Protein distribution across detergent-extracted subcellular fractions of CD40L-activated human naive B cells with or without Fas ligation

Naive B cells were isolated from human blood and activated in culture with CD40 ligand, which mimics T-cell help. Some cultures were also given a brief exposure to Fas ligand, which engages the Fas (CD95) death receptor but here signals without killing the cells. Cells were then extracted in sequence with digitonin, Tween 20 and IGEPAL to release cytoplasmic, organelle and membrane proteins, giving operationally defined fractions rather than purified compartments.

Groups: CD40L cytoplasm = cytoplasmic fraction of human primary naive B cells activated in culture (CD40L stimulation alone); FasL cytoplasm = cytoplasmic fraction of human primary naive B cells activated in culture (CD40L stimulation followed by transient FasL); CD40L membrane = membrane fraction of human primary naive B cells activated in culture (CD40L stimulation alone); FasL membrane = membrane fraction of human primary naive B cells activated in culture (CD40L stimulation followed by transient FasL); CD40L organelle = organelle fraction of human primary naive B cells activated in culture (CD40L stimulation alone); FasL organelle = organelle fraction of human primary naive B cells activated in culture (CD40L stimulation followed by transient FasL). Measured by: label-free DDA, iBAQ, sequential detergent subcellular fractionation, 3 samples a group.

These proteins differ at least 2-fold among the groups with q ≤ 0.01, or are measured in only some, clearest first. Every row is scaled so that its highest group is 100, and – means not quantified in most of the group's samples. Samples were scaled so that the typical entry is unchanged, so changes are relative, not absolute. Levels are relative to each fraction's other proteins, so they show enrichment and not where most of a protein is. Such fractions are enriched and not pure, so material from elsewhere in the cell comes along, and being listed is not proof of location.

| gene | CD40L cytoplasm | FasL cytoplasm | CD40L membrane | FasL membrane | CD40L organelle | FasL organelle |
| --- | --- | --- | --- | --- | --- | --- |
| ATP5F1B | 2 | <1 | 75 | 100 | 7 | 9 |
| ATP5F1A | 2 | <1 | 100 | 77 | 6 | 7 |
| CORO1A | 79 | 100 | – | – | 1 | 1 |
| PKM | 89 | 100 | – | – | 1 | <1 |
| ATP5PO | 1 | <1 | 100 | 88 | 4 | 5 |
| HSP90AB1 | 100 | 89 | <1 | 2 | 10 | 12 |
| PHB2 | – | <1 | 91 | 100 | 4 | 5 |
| YWHAZ | 78 | 100 | 1 | 2 | 10 | 7 |
| PFN1 | 90 | 100 | – | – | 2 | 1 |
| HSPA9 | 1 | <1 | 100 | 59 | 38 | 39 |
| HSP90B1 | 26 | 27 | 2 | 3 | 100 | 89 |
| LDHA | 92 | 100 | – | – | 1 | 2 |
| CAP1 | 80 | 100 | – | – | 2 | 1 |
| GLUD1/GLUD2 | 1 | 3 | 93 | 100 | 41 | 36 |
| CFL1 | 74 | 100 | 2 | 2 | 6 | 6 |
| PRKCSH | 1 | 7 | – | – | 51 | 100 |
| ANXA6 | 100 | 73 | – | – | 4 | 2 |
| RAN | 50 | 100 | – | 1 | 3 | 3 |
| EEF2 | 100 | 90 | – | – | 3 | 3 |
| HSPD1 | 4 | 3 | 94 | 100 | 24 | 44 |
| TAGLN2 | 78 | 100 | – | – | 4 | 3 |
| TPM3 | 44 | 100 | – | – | 2 | 2 |
| EEF1A1P5/EEF1A1/EEF1A2 | 84 | 100 | 4 | 2 | 5 | 15 |
| TUFM | 2 | – | 100 | 88 | 50 | 51 |
| HADHB | 2 | – | 100 | 87 | 40 | 21 |
| ATP5F1C | – | – | 54 | 100 | 2 | 2 |
| AK2 | 2 | – | – | – | 84 | 100 |
| ARHGDIB | 89 | 100 | – | – | 3 | 6 |
| HSP90AA1 | 100 | 94 | – | 3 | 5 | 7 |
| GANAB | 4 | 6 | – | – | 100 | 77 |
| TMEM109 | 5 | 4 | 18 | 26 | 100 | 85 |
| CLIC1 | 91 | 100 | – | – | – | 3 |
| PHB1 | – | – | 72 | 100 | 4 | 4 |
| PDIA4 | 4 | 5 | – | – | 100 | 88 |
| SERPINB9 | 100 | 79 | – | – | 3 | 6 |
| MDH2 | 5 | 6 | 100 | 78 | 65 | 49 |
| RPL31 | 12 | 100 | – | 33 | 4 | 2 |
| PDIA3 | 3 | 7 | 11 | 5 | 100 | 98 |
| TMPO | 3 | – | 71 | 100 | 9 | 7 |
| PTPN6 | 100 | 82 | 4 | – | 46 | 27 |
| ETFB | 2 | – | 67 | 100 | 58 | 41 |
| YWHAB | 75 | 100 | – | – | 4 | 8 |
| CCT2 | 85 | 100 | – | – | 4 | 9 |
| VDAC1 | – | – | 71 | 100 | 13 | 7 |
| PPIB | 11 | 17 | 5 | 7 | 63 | 100 |
| PA2G4 | 100 | 75 | – | – | – | 4 |
| GOT2 | 6 | 6 | 87 | 89 | 83 | 100 |
| ENO1 | 100 | 66 | – | – | 5 | 5 |
| ANXA5 | 100 | 62 | – | – | 3 | – |
| PGK1 | 87 | 100 | – | – | 5 | 9 |
| EIF4A1 | 100 | 81 | – | – | 5 | 8 |
| LDHB | 74 | 100 | – | – | – | 3 |
| TUBA1A/TUBA1C/TUBA1B/… | 100 | 86 | 6 | 6 | 9 | 15 |
| SDHA | – | – | 100 | 100 | 12 | 3 |
| PDIA6 | 2 | – | – | – | 62 | 100 |
| RACK1 | 100 | 63 | 5 | 27 | 23 | 9 |
| PARK7 | 54 | 100 | – | – | – | 4 |
| P4HB | 3 | 9 | – | – | 92 | 100 |
| UQCRC2 | – | – | 60 | 100 | 7 | 6 |
| CYCS | – | 4 | – | – | 100 | 92 |
| CCT8 | 68 | 100 | – | – | 5 | 8 |
| HSPA8 | 100 | 83 | 11 | 8 | 24 | 30 |
| MSN | 97 | 100 | – | – | 8 | 9 |
| RAB7A | 19 | 5 | 22 | 6 | 84 | 100 |
| ANXA2/ANXA2P2 | 63 | 100 | – | – | – | 3 |
| VDAC2 | – | – | 90 | 100 | 9 | 8 |
| SLC25A3 | 7 | – | 98 | 100 | 17 | 8 |
| NDUFS3 | – | – | 100 | 61 | – | 6 |
| PRDX1 | 71 | 100 | – | – | 9 | 7 |
| SRI | 38 | 100 | – | – | 10 | 6 |
| CCT4 | 100 | 91 | – | – | – | 8 |
| RAB11B/RAB11A | 6 | 4 | – | – | 100 | 63 |
| ERP29 | 9 | 10 | – | – | 83 | 100 |
| PPIA | 100 | 65 | – | – | 8 | 8 |
| RPS14 | 100 | 96 | 19 | 24 | 21 | 9 |
| TFAM | – | – | 100 | 99 | 27 | 14 |
| CS | 6 | – | 14 | 17 | 99 | 100 |
| YWHAG | 48 | 100 | – | – | – | 6 |
| CCT3 | 100 | 63 | – | – | 15 | 8 |
| YWHAQ | 61 | 100 | – | – | – | 7 |
| SEPTIN9 | 80 | 100 | 8 | – | 19 | 12 |
| PDHB | – | – | 100 | 74 | 14 | 19 |
| SEC22B | – | – | 100 | 74 | 6 | 7 |
| RPS3A | 100 | 75 | – | 7 | 13 | – |
| EZR | 100 | 72 | – | – | 8 | – |
| HSPA5 | 13 | 13 | 63 | 30 | 77 | 100 |
| NACA | 71 | 100 | – | – | 9 | 12 |
| SLC25A6 | – | – | 81 | 100 | 9 | – |
| RPS19 | 98 | 100 | 47 | 36 | 22 | 11 |
| TPI1 | 81 | 100 | – | – | – | 8 |
| NDUFA5 | – | – | 100 | 86 | 10 | – |
| CAPN1 | – | 9 | – | – | 100 | 52 |
| MDH1 | 87 | 100 | – | – | 9 | 11 |
| KPNB1 | 100 | 42 | – | – | 14 | 8 |
| RPS18 | 95 | 100 | 46 | 38 | 13 | 9 |
| RPSA | 100 | 92 | 33 | 31 | 22 | 10 |
| CHCHD3 | – | – | 100 | 93 | 11 | – |
| GNAI2 | 30 | 21 | 27 | 14 | 81 | 100 |
| HLA-DQB1 | 11 | 18 | 71 | 45 | 100 | 81 |
| RPL4 | 83 | 100 | 52 | 18 | 14 | 19 |
| STIP1 | 94 | 100 | – | – | 19 | 13 |
| HADHA | – | – | 100 | 99 | 18 | 21 |
| SSBP1 | – | – | 29 | 100 | 26 | 11 |
| FERMT3 | 100 | 73 | – | – | 11 | – |
| TUBB/TUBB2B/TUBB2A | 100 | 88 | – | – | 14 | 18 |
| SLC25A11 | – | – | 84 | 100 | 12 | – |
| VDAC3 | – | – | 83 | 100 | 12 | 10 |
| AIFM1 | – | – | 100 | 93 | 16 | 23 |
| CLTC | 100 | 99 | – | – | 12 | 12 |
| HLA-DOB | – | – | 21 | – | 59 | 100 |
| LCP1 | 100 | 77 | – | – | 28 | 27 |
| EEF1G | 100 | 78 | – | – | 17 | 24 |
| HNRNPA1/HNRNPA1L2 | 22 | 18 | 81 | 100 | 48 | 51 |
| CD74 | – | – | 100 | 82 | 28 | 27 |
| TRAF3IP3 | – | – | 100 | 92 | 20 | – |
| ANXA11 | 98 | 100 | – | – | 23 | 24 |
| HSD17B10 | – | – | 96 | 100 | 34 | 35 |
| RPN1 | – | – | 45 | 100 | – | – |
| IMPA1 | 40 | 100 | – | – | – | – |

Glycolytic enzymes (PKM, LDHA) and actin-regulating proteins (CORO1A, PFN1, CFL1, TAGLN2) peak in the cytoplasmic extracts. Mitochondrial proteins such as ATP synthase subunits, prohibitin-2, TUFM and HADHB peak in the membrane extracts. ER-lumen proteins such as endoplasmin, PDIA6, GANAB and PRKCSH peak in the organelle extracts, so the membrane fraction here is largely mitochondrial and the organelle fraction largely endoplasmic reticulum.